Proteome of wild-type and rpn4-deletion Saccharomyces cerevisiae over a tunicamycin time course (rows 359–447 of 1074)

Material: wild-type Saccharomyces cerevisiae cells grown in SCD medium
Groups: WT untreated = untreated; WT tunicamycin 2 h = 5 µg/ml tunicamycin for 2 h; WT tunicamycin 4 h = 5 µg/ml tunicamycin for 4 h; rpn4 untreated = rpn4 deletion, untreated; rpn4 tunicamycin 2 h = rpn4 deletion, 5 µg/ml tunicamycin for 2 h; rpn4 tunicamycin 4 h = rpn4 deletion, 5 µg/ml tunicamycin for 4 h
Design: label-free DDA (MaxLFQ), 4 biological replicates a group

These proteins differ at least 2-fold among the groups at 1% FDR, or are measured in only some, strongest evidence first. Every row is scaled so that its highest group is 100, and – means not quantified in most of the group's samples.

RPS7A (Small ribosomal subunit protein eS7A) [P26786]: WT untreated = 100, WT tunicamycin 2 h = 98, WT tunicamycin 4 h = 50, rpn4 untreated = 74, rpn4 tunicamycin 2 h = 65, rpn4 tunicamycin 4 h = 44; RPP0 (Large ribosomal subunit protein uL10) [P05317]: WT untreated = 100, WT tunicamycin 2 h = 91, WT tunicamycin 4 h = 52, rpn4 untreated = 72, rpn4 tunicamycin 2 h = 65, rpn4 tunicamycin 4 h = 45; RTN2 (Reticulon-like protein 2) [Q12443]: WT untreated = –, WT tunicamycin 2 h = –, WT tunicamycin 4 h = 41, rpn4 untreated = 12, rpn4 tunicamycin 2 h = 37, rpn4 tunicamycin 4 h = 100; KRR1 (KRR1 small subunit processome component) [P25586]: WT untreated = 100, WT tunicamycin 2 h = 87, WT tunicamycin 4 h = 45, rpn4 untreated = 67, rpn4 tunicamycin 2 h = 58, rpn4 tunicamycin 4 h = 35; RPN1 (26S proteasome regulatory subunit RPN1) [P38764]: WT untreated = 74, WT tunicamycin 2 h = 83, WT tunicamycin 4 h = 100, rpn4 untreated = 47, rpn4 tunicamycin 2 h = 48, rpn4 tunicamycin 4 h = 59; GPA2 (Guanine nucleotide-binding protein alpha-2 subunit) [P10823]: WT untreated = 32, WT tunicamycin 2 h = 40, WT tunicamycin 4 h = 85, rpn4 untreated = 47, rpn4 tunicamycin 2 h = 53, rpn4 tunicamycin 4 h = 100; BRX1 (Ribosome biogenesis protein BRX1) [Q08235]: WT untreated = 100, WT tunicamycin 2 h = 84, WT tunicamycin 4 h = 44, rpn4 untreated = 77, rpn4 tunicamycin 2 h = 67, rpn4 tunicamycin 4 h = 39; RPS13 (Small ribosomal subunit protein uS15) [P05756]: WT untreated = 100, WT tunicamycin 2 h = 94, WT tunicamycin 4 h = 53, rpn4 untreated = 72, rpn4 tunicamycin 2 h = 68, rpn4 tunicamycin 4 h = 44; STF1 (F(1)-ATPase inhibitor STF1, mitochondrial) [P01098]: WT untreated = –, WT tunicamycin 2 h = 19, WT tunicamycin 4 h = 92, rpn4 untreated = 37, rpn4 tunicamycin 2 h = 42, rpn4 tunicamycin 4 h = 100; RPS18B/RPS18A (Small ribosomal subunit protein uS13B) [P0CX56]: WT untreated = 100, WT tunicamycin 2 h = 92, WT tunicamycin 4 h = 51, rpn4 untreated = 81, rpn4 tunicamycin 2 h = 67, rpn4 tunicamycin 4 h = 43; PGA3 (Plasma membrane-associated coenzyme Q6 reductase PGA3) [Q12746]: WT untreated = 100, WT tunicamycin 2 h = 90, WT tunicamycin 4 h = 60, rpn4 untreated = 53, rpn4 tunicamycin 2 h = 47, rpn4 tunicamycin 4 h = 38; UBP10 (Ubiquitin carboxyl-terminal hydrolase 10) [P53874]: WT untreated = 100, WT tunicamycin 2 h = 78, WT tunicamycin 4 h = 24, rpn4 untreated = 70, rpn4 tunicamycin 2 h = 46, rpn4 tunicamycin 4 h = 11; RPL6B (Large ribosomal subunit protein eL6B) [P05739]: WT untreated = 100, WT tunicamycin 2 h = 92, WT tunicamycin 4 h = 50, rpn4 untreated = 70, rpn4 tunicamycin 2 h = 67, rpn4 tunicamycin 4 h = 42; SDH4 (Succinate dehydrogenase [ubiquinone] cytochrome b small subunit, mitochondrial) [P37298]: WT untreated = 30, WT tunicamycin 2 h = 29, WT tunicamycin 4 h = 100, rpn4 untreated = 59, rpn4 tunicamycin 2 h = 53, rpn4 tunicamycin 4 h = 82; SCJ1 (DnaJ-related protein SCJ1) [P25303]: WT untreated = 41, WT tunicamycin 2 h = 55, WT tunicamycin 4 h = 100, rpn4 untreated = 52, rpn4 tunicamycin 2 h = 62, rpn4 tunicamycin 4 h = 83; YAP1 (AP-1-like transcription factor YAP1) [P19880]: WT untreated = 73, WT tunicamycin 2 h = 100, WT tunicamycin 4 h = 49, rpn4 untreated = 26, rpn4 tunicamycin 2 h = 31, rpn4 tunicamycin 4 h = 23; RPS2 (Small ribosomal subunit protein uS5) [P25443]: WT untreated = 100, WT tunicamycin 2 h = 94, WT tunicamycin 4 h = 52, rpn4 untreated = 75, rpn4 tunicamycin 2 h = 67, rpn4 tunicamycin 4 h = 47; CPR6 (Peptidyl-prolyl cis-trans isomerase CPR6) [P53691]: WT untreated = 44, WT tunicamycin 2 h = 51, WT tunicamycin 4 h = 67, rpn4 untreated = 97, rpn4 tunicamycin 2 h = 100, rpn4 tunicamycin 4 h = 81; ISN1 (IMP-specific 5'-nucleotidase 1) [Q99312]: WT untreated = 40, WT tunicamycin 2 h = 53, WT tunicamycin 4 h = 100, rpn4 untreated = 54, rpn4 tunicamycin 2 h = 68, rpn4 tunicamycin 4 h = 92; ROD1 (Protein ROD1) [Q02805]: WT untreated = 20, WT tunicamycin 2 h = 18, WT tunicamycin 4 h = 86, rpn4 untreated = 32, rpn4 tunicamycin 2 h = 50, rpn4 tunicamycin 4 h = 100; LAM6 (Membrane-anchored lipid-binding protein LAM6) [Q08001]: WT untreated = 37, WT tunicamycin 2 h = 48, WT tunicamycin 4 h = 81, rpn4 untreated = 24, rpn4 tunicamycin 2 h = 48, rpn4 tunicamycin 4 h = 100; ACH1 (Acetyl-CoA hydrolase) [P32316]: WT untreated = 37, WT tunicamycin 2 h = 36, WT tunicamycin 4 h = 76, rpn4 untreated = 74, rpn4 tunicamycin 2 h = 75, rpn4 tunicamycin 4 h = 100; PRD1 (Saccharolysin) [P25375]: WT untreated = 66, WT tunicamycin 2 h = 75, WT tunicamycin 4 h = 100, rpn4 untreated = 45, rpn4 tunicamycin 2 h = 51, rpn4 tunicamycin 4 h = 64; RPL14B/RPL14A (Large ribosomal subunit protein eL14B) [P38754]: WT untreated = 100, WT tunicamycin 2 h = 92, WT tunicamycin 4 h = 54, rpn4 untreated = 71, rpn4 tunicamycin 2 h = 67, rpn4 tunicamycin 4 h = 44; MET17 (Homocysteine/cysteine synthase) [P06106]: WT untreated = 34, WT tunicamycin 2 h = 47, WT tunicamycin 4 h = 100, rpn4 untreated = 50, rpn4 tunicamycin 2 h = 61, rpn4 tunicamycin 4 h = 93; MAK16 (Protein MAK16) [P10962]: WT untreated = 100, WT tunicamycin 2 h = 97, WT tunicamycin 4 h = 34, rpn4 untreated = 57, rpn4 tunicamycin 2 h = 48, rpn4 tunicamycin 4 h = 29; PMI40 (Mannose-6-phosphate isomerase) [P29952]: WT untreated = 39, WT tunicamycin 2 h = 58, WT tunicamycin 4 h = 100, rpn4 untreated = 41, rpn4 tunicamycin 2 h = 52, rpn4 tunicamycin 4 h = 78; ACO2 (Homocitrate dehydratase, mitochondrial) [P39533]: WT untreated = 100, WT tunicamycin 2 h = 86, WT tunicamycin 4 h = 44, rpn4 untreated = 79, rpn4 tunicamycin 2 h = 71, rpn4 tunicamycin 4 h = 46.
UBA1 (Ubiquitin-activating enzyme E1 1) [P22515]: WT untreated = 77, WT tunicamycin 2 h = 84, WT tunicamycin 4 h = 100, rpn4 untreated = 48, rpn4 tunicamycin 2 h = 48, rpn4 tunicamycin 4 h = 59; OLE1 (Acyl-CoA desaturase 1) [P21147]: WT untreated = 95, WT tunicamycin 2 h = 80, WT tunicamycin 4 h = 42, rpn4 untreated = 100, rpn4 tunicamycin 2 h = 94, rpn4 tunicamycin 4 h = 51; RAS1 (Ras-like protein 1) [P01119]: WT untreated = 100, WT tunicamycin 2 h = 73, WT tunicamycin 4 h = 34, rpn4 untreated = 49, rpn4 tunicamycin 2 h = 44, rpn4 tunicamycin 4 h = 20; TRM1 (tRNA (guanine(26)-N(2))-dimethyltransferase, mitochondrial) [P15565]: WT untreated = 100, WT tunicamycin 2 h = 81, WT tunicamycin 4 h = 49, rpn4 untreated = 71, rpn4 tunicamycin 2 h = 61, rpn4 tunicamycin 4 h = 44; RPS10A/RPS10B (Small ribosomal subunit protein eS10A) [Q08745]: WT untreated = 100, WT tunicamycin 2 h = 91, WT tunicamycin 4 h = 53, rpn4 untreated = 75, rpn4 tunicamycin 2 h = 69, rpn4 tunicamycin 4 h = 44; IPI3 (Pre-rRNA-processing protein IPI3) [P53877]: WT untreated = 100, WT tunicamycin 2 h = 82, WT tunicamycin 4 h = 47, rpn4 untreated = 75, rpn4 tunicamycin 2 h = 65, rpn4 tunicamycin 4 h = 44; BAR1 (Barrierpepsin) [P12630]: WT untreated = 67, WT tunicamycin 2 h = 100, WT tunicamycin 4 h = 100, rpn4 untreated = 37, rpn4 tunicamycin 2 h = 50, rpn4 tunicamycin 4 h = 42; RPA135 (DNA-directed RNA polymerase I subunit RPA135) [P22138]: WT untreated = 100, WT tunicamycin 2 h = 88, WT tunicamycin 4 h = 53, rpn4 untreated = 76, rpn4 tunicamycin 2 h = 65, rpn4 tunicamycin 4 h = 45; ARO4 (Phospho-2-dehydro-3-deoxyheptonate aldolase, tyrosine-inhibited) [P32449]: WT untreated = 100, WT tunicamycin 2 h = 87, WT tunicamycin 4 h = 46, rpn4 untreated = 78, rpn4 tunicamycin 2 h = 70, rpn4 tunicamycin 4 h = 47; KAP123 (Importin subunit beta-4) [P40069]: WT untreated = 100, WT tunicamycin 2 h = 90, WT tunicamycin 4 h = 57, rpn4 untreated = 70, rpn4 tunicamycin 2 h = 62, rpn4 tunicamycin 4 h = 47; USA1 (U1 SNP1-associating protein 1) [Q03714]: WT untreated = 24, WT tunicamycin 2 h = 42, WT tunicamycin 4 h = 100, rpn4 untreated = 40, rpn4 tunicamycin 2 h = 51, rpn4 tunicamycin 4 h = 80; REE1 (Regulation of enolase protein 1) [P40893]: WT untreated = 59, WT tunicamycin 2 h = 48, WT tunicamycin 4 h = 31, rpn4 untreated = 98, rpn4 tunicamycin 2 h = 100, rpn4 tunicamycin 4 h = 64; CMK1 (Calcium/calmodulin-dependent protein kinase I) [P27466]: WT untreated = 35, WT tunicamycin 2 h = 44, WT tunicamycin 4 h = 90, rpn4 untreated = 51, rpn4 tunicamycin 2 h = 59, rpn4 tunicamycin 4 h = 100; APL1 (AP-2 complex subunit beta) [P27351]: WT untreated = 62, WT tunicamycin 2 h = 69, WT tunicamycin 4 h = 31, rpn4 untreated = 100, rpn4 tunicamycin 2 h = 100, rpn4 tunicamycin 4 h = 67; RPS3 (Small ribosomal subunit protein uS3) [P05750]: WT untreated = 100, WT tunicamycin 2 h = 93, WT tunicamycin 4 h = 52, rpn4 untreated = 72, rpn4 tunicamycin 2 h = 71, rpn4 tunicamycin 4 h = 46; UTP23 (rRNA-processing protein UTP23) [Q12339]: WT untreated = 100, WT tunicamycin 2 h = 80, WT tunicamycin 4 h = 50, rpn4 untreated = 75, rpn4 tunicamycin 2 h = 58, rpn4 tunicamycin 4 h = 29; DLD1 (D-lactate dehydrogenase [cytochrome] 1, mitochondrial) [P32891]: WT untreated = 46, WT tunicamycin 2 h = 59, WT tunicamycin 4 h = 100, rpn4 untreated = 58, rpn4 tunicamycin 2 h = 68, rpn4 tunicamycin 4 h = 92; TMA16 (Translation machinery-associated protein 16) [Q08687]: WT untreated = 100, WT tunicamycin 2 h = 73, WT tunicamycin 4 h = 22, rpn4 untreated = 72, rpn4 tunicamycin 2 h = 60, rpn4 tunicamycin 4 h = 23; GPG1 (Heterotrimeric G protein gamma subunit GPG1) [P53130]: WT untreated = –, WT tunicamycin 2 h = –, WT tunicamycin 4 h = 90, rpn4 untreated = 27, rpn4 tunicamycin 2 h = 25, rpn4 tunicamycin 4 h = 100; UBC6 (Ubiquitin-conjugating enzyme E2 6) [P33296]: WT untreated = 26, WT tunicamycin 2 h = 34, WT tunicamycin 4 h = 11, rpn4 untreated = 100, rpn4 tunicamycin 2 h = 99, rpn4 tunicamycin 4 h = 74; YTM1 (Ribosome biogenesis protein YTM1) [Q12024]: WT untreated = 100, WT tunicamycin 2 h = 80, WT tunicamycin 4 h = 46, rpn4 untreated = 74, rpn4 tunicamycin 2 h = 59, rpn4 tunicamycin 4 h = 42; RPL12B/RPL12A (Large ribosomal subunit protein uL11B) [P0CX54]: WT untreated = 100, WT tunicamycin 2 h = 93, WT tunicamycin 4 h = 52, rpn4 untreated = 73, rpn4 tunicamycin 2 h = 70, rpn4 tunicamycin 4 h = 44; UTP9 (U3 small nucleolar RNA-associated protein 9) [P38882]: WT untreated = 100, WT tunicamycin 2 h = 79, WT tunicamycin 4 h = 50, rpn4 untreated = 77, rpn4 tunicamycin 2 h = 64, rpn4 tunicamycin 4 h = 45; EFM2 (Protein-lysine N-methyltransferase EFM2) [P38347]: WT untreated = 100, WT tunicamycin 2 h = 71, WT tunicamycin 4 h = 21, rpn4 untreated = 64, rpn4 tunicamycin 2 h = 48, rpn4 tunicamycin 4 h = 37; HIS4 (Histidine biosynthesis trifunctional protein) [P00815]: WT untreated = 100, WT tunicamycin 2 h = 85, WT tunicamycin 4 h = 48, rpn4 untreated = 87, rpn4 tunicamycin 2 h = 81, rpn4 tunicamycin 4 h = 58; RPS14A (Small ribosomal subunit protein uS11A) [P06367]: WT untreated = 100, WT tunicamycin 2 h = 95, WT tunicamycin 4 h = 55, rpn4 untreated = 80, rpn4 tunicamycin 2 h = 71, rpn4 tunicamycin 4 h = 46; DUS3 (tRNA-dihydrouridine(47) synthase [NAD(P)(+)]) [Q06053]: WT untreated = 100, WT tunicamycin 2 h = 87, WT tunicamycin 4 h = 50, rpn4 untreated = 73, rpn4 tunicamycin 2 h = 62, rpn4 tunicamycin 4 h = 40; TPS3 (Trehalose synthase complex regulatory subunit TPS3) [P38426]: WT untreated = 44, WT tunicamycin 2 h = 51, WT tunicamycin 4 h = 90, rpn4 untreated = 62, rpn4 tunicamycin 2 h = 70, rpn4 tunicamycin 4 h = 100.
NAN1 (NET1-associated nuclear protein 1) [Q02931]: WT untreated = 100, WT tunicamycin 2 h = 83, WT tunicamycin 4 h = 49, rpn4 untreated = 79, rpn4 tunicamycin 2 h = 65, rpn4 tunicamycin 4 h = 46; ALG12 (Dol-P-Man:Man(7)GlcNAc(2)-PP-Dol alpha-1,6-mannosyltransferase) [P53730]: WT untreated = 32, WT tunicamycin 2 h = 46, WT tunicamycin 4 h = 100, rpn4 untreated = 41, rpn4 tunicamycin 2 h = 51, rpn4 tunicamycin 4 h = 77; KRE33 (RNA cytidine acetyltransferase) [P53914]: WT untreated = 100, WT tunicamycin 2 h = 90, WT tunicamycin 4 h = 59, rpn4 untreated = 78, rpn4 tunicamycin 2 h = 66, rpn4 tunicamycin 4 h = 47; RPT1 (26S proteasome regulatory subunit 7 homolog) [P33299]: WT untreated = 87, WT tunicamycin 2 h = 92, WT tunicamycin 4 h = 100, rpn4 untreated = 46, rpn4 tunicamycin 2 h = 47, rpn4 tunicamycin 4 h = 54; BBC1 (Myosin tail region-interacting protein MTI1) [P47068]: WT untreated = 48, WT tunicamycin 2 h = 56, WT tunicamycin 4 h = 100, rpn4 untreated = 61, rpn4 tunicamycin 2 h = 66, rpn4 tunicamycin 4 h = 96; RPS24B/RPS24A (Small ribosomal subunit protein eS24B) [P0CX32]: WT untreated = 100, WT tunicamycin 2 h = 98, WT tunicamycin 4 h = 55, rpn4 untreated = 74, rpn4 tunicamycin 2 h = 71, rpn4 tunicamycin 4 h = 46; GDA1 (Guanosine-diphosphatase) [P32621]: WT untreated = 100, WT tunicamycin 2 h = 89, WT tunicamycin 4 h = 62, rpn4 untreated = 68, rpn4 tunicamycin 2 h = 61, rpn4 tunicamycin 4 h = 45; SDH1 (Succinate dehydrogenase [ubiquinone] flavoprotein subunit, mitochondrial) [Q00711]: WT untreated = 44, WT tunicamycin 2 h = 52, WT tunicamycin 4 h = 100, rpn4 untreated = 60, rpn4 tunicamycin 2 h = 67, rpn4 tunicamycin 4 h = 94; RNT1 (Ribonuclease 3) [Q02555]: WT untreated = 100, WT tunicamycin 2 h = 85, WT tunicamycin 4 h = 33, rpn4 untreated = 92, rpn4 tunicamycin 2 h = 52, rpn4 tunicamycin 4 h = 16; NIP7 (60S ribosome subunit biogenesis protein NIP7) [Q08962]: WT untreated = 100, WT tunicamycin 2 h = 91, WT tunicamycin 4 h = 48, rpn4 untreated = 74, rpn4 tunicamycin 2 h = 69, rpn4 tunicamycin 4 h = 42; RPS26A (Small ribosomal subunit protein eS26A) [P39938]: WT untreated = 100, WT tunicamycin 2 h = 93, WT tunicamycin 4 h = 53, rpn4 untreated = 71, rpn4 tunicamycin 2 h = 68, rpn4 tunicamycin 4 h = 42; RPS1B (Small ribosomal subunit protein eS1B) [P23248]: WT untreated = 100, WT tunicamycin 2 h = 95, WT tunicamycin 4 h = 52, rpn4 untreated = 69, rpn4 tunicamycin 2 h = 65, rpn4 tunicamycin 4 h = 42; UTP4 (U3 small nucleolar RNA-associated protein 4) [Q06679]: WT untreated = 100, WT tunicamycin 2 h = 81, WT tunicamycin 4 h = 49, rpn4 untreated = 80, rpn4 tunicamycin 2 h = 66, rpn4 tunicamycin 4 h = 45; PUT2 (Delta-1-pyrroline-5-carboxylate dehydrogenase, mitochondrial) [P07275]: WT untreated = 56, WT tunicamycin 2 h = 65, WT tunicamycin 4 h = 100, rpn4 untreated = 47, rpn4 tunicamycin 2 h = 60, rpn4 tunicamycin 4 h = 82; RPL31A (Large ribosomal subunit protein eL31A) [P0C2H8]: WT untreated = 100, WT tunicamycin 2 h = 90, WT tunicamycin 4 h = 52, rpn4 untreated = 68, rpn4 tunicamycin 2 h = 64, rpn4 tunicamycin 4 h = 41; ARG3 (Ornithine carbamoyltransferase) [P05150]: WT untreated = 100, WT tunicamycin 2 h = 87, WT tunicamycin 4 h = 41, rpn4 untreated = 76, rpn4 tunicamycin 2 h = 68, rpn4 tunicamycin 4 h = 43; SCL1 (Proteasome subunit alpha type-1) [P21243]: WT untreated = 72, WT tunicamycin 2 h = 74, WT tunicamycin 4 h = 100, rpn4 untreated = 42, rpn4 tunicamycin 2 h = 49, rpn4 tunicamycin 4 h = 59; APT1 (Adenine phosphoribosyltransferase 1) [P49435]: WT untreated = 100, WT tunicamycin 2 h = 88, WT tunicamycin 4 h = 47, rpn4 untreated = 78, rpn4 tunicamycin 2 h = 73, rpn4 tunicamycin 4 h = 49; UBC5 (Ubiquitin-conjugating enzyme E2-16 kDa) [P15732]: WT untreated = 20, WT tunicamycin 2 h = 24, WT tunicamycin 4 h = 100, rpn4 untreated = 28, rpn4 tunicamycin 2 h = 28, rpn4 tunicamycin 4 h = 67; YGR250C (Uncharacterized RNA-binding protein YGR250C) [P53316]: WT untreated = 34, WT tunicamycin 2 h = 45, WT tunicamycin 4 h = 95, rpn4 untreated = 68, rpn4 tunicamycin 2 h = 69, rpn4 tunicamycin 4 h = 100; SLX9 (Ribosome biogenesis protein SLX9) [P53251]: WT untreated = 100, WT tunicamycin 2 h = 59, WT tunicamycin 4 h = 15, rpn4 untreated = 60, rpn4 tunicamycin 2 h = 40, rpn4 tunicamycin 4 h = 14; DBP9 (ATP-dependent RNA helicase DBP9) [Q06218]: WT untreated = 100, WT tunicamycin 2 h = 86, WT tunicamycin 4 h = 49, rpn4 untreated = 80, rpn4 tunicamycin 2 h = 65, rpn4 tunicamycin 4 h = 42; RPL16A (Large ribosomal subunit protein uL13A) [P26784]: WT untreated = 100, WT tunicamycin 2 h = 98, WT tunicamycin 4 h = 50, rpn4 untreated = 72, rpn4 tunicamycin 2 h = 63, rpn4 tunicamycin 4 h = 44; RPS16B/RPS16A (Small ribosomal subunit protein uS9B) [P0CX52]: WT untreated = 100, WT tunicamycin 2 h = 89, WT tunicamycin 4 h = 50, rpn4 untreated = 69, rpn4 tunicamycin 2 h = 66, rpn4 tunicamycin 4 h = 41; RPL35B/RPL35A (Large ribosomal subunit protein uL29B) [P0CX85]: WT untreated = 100, WT tunicamycin 2 h = 87, WT tunicamycin 4 h = 49, rpn4 untreated = 62, rpn4 tunicamycin 2 h = 66, rpn4 tunicamycin 4 h = 40; CHS2 (Chitin synthase 2) [P14180]: WT untreated = 55, WT tunicamycin 2 h = 23, WT tunicamycin 4 h = 18, rpn4 untreated = 100, rpn4 tunicamycin 2 h = 77, rpn4 tunicamycin 4 h = 53; BIO2 (Biotin synthase, mitochondrial) [P32451]: WT untreated = 100, WT tunicamycin 2 h = 99, WT tunicamycin 4 h = 35, rpn4 untreated = 85, rpn4 tunicamycin 2 h = 98, rpn4 tunicamycin 4 h = 56; DBP7 (ATP-dependent RNA helicase DBP7) [P36120]: WT untreated = 100, WT tunicamycin 2 h = 79, WT tunicamycin 4 h = 45, rpn4 untreated = 75, rpn4 tunicamycin 2 h = 62, rpn4 tunicamycin 4 h = 38.
MTR4 (ATP-dependent RNA helicase DOB1) [P47047]: WT untreated = 100, WT tunicamycin 2 h = 86, WT tunicamycin 4 h = 56, rpn4 untreated = 68, rpn4 tunicamycin 2 h = 58, rpn4 tunicamycin 4 h = 43; RPS21B (Small ribosomal subunit protein eS21B) [Q3E754]: WT untreated = 100, WT tunicamycin 2 h = 91, WT tunicamycin 4 h = 51, rpn4 untreated = 73, rpn4 tunicamycin 2 h = 71, rpn4 tunicamycin 4 h = 47; DBP3 (ATP-dependent RNA helicase DBP3) [P20447]: WT untreated = 100, WT tunicamycin 2 h = 87, WT tunicamycin 4 h = 45, rpn4 untreated = 85, rpn4 tunicamycin 2 h = 70, rpn4 tunicamycin 4 h = 46; RPL25 (Large ribosomal subunit protein uL23) [P04456]: WT untreated = 100, WT tunicamycin 2 h = 91, WT tunicamycin 4 h = 51, rpn4 untreated = 68, rpn4 tunicamycin 2 h = 65, rpn4 tunicamycin 4 h = 43; RPL3 (Large ribosomal subunit protein uL3) [P14126]: WT untreated = 100, WT tunicamycin 2 h = 96, WT tunicamycin 4 h = 56, rpn4 untreated = 74, rpn4 tunicamycin 2 h = 69, rpn4 tunicamycin 4 h = 46.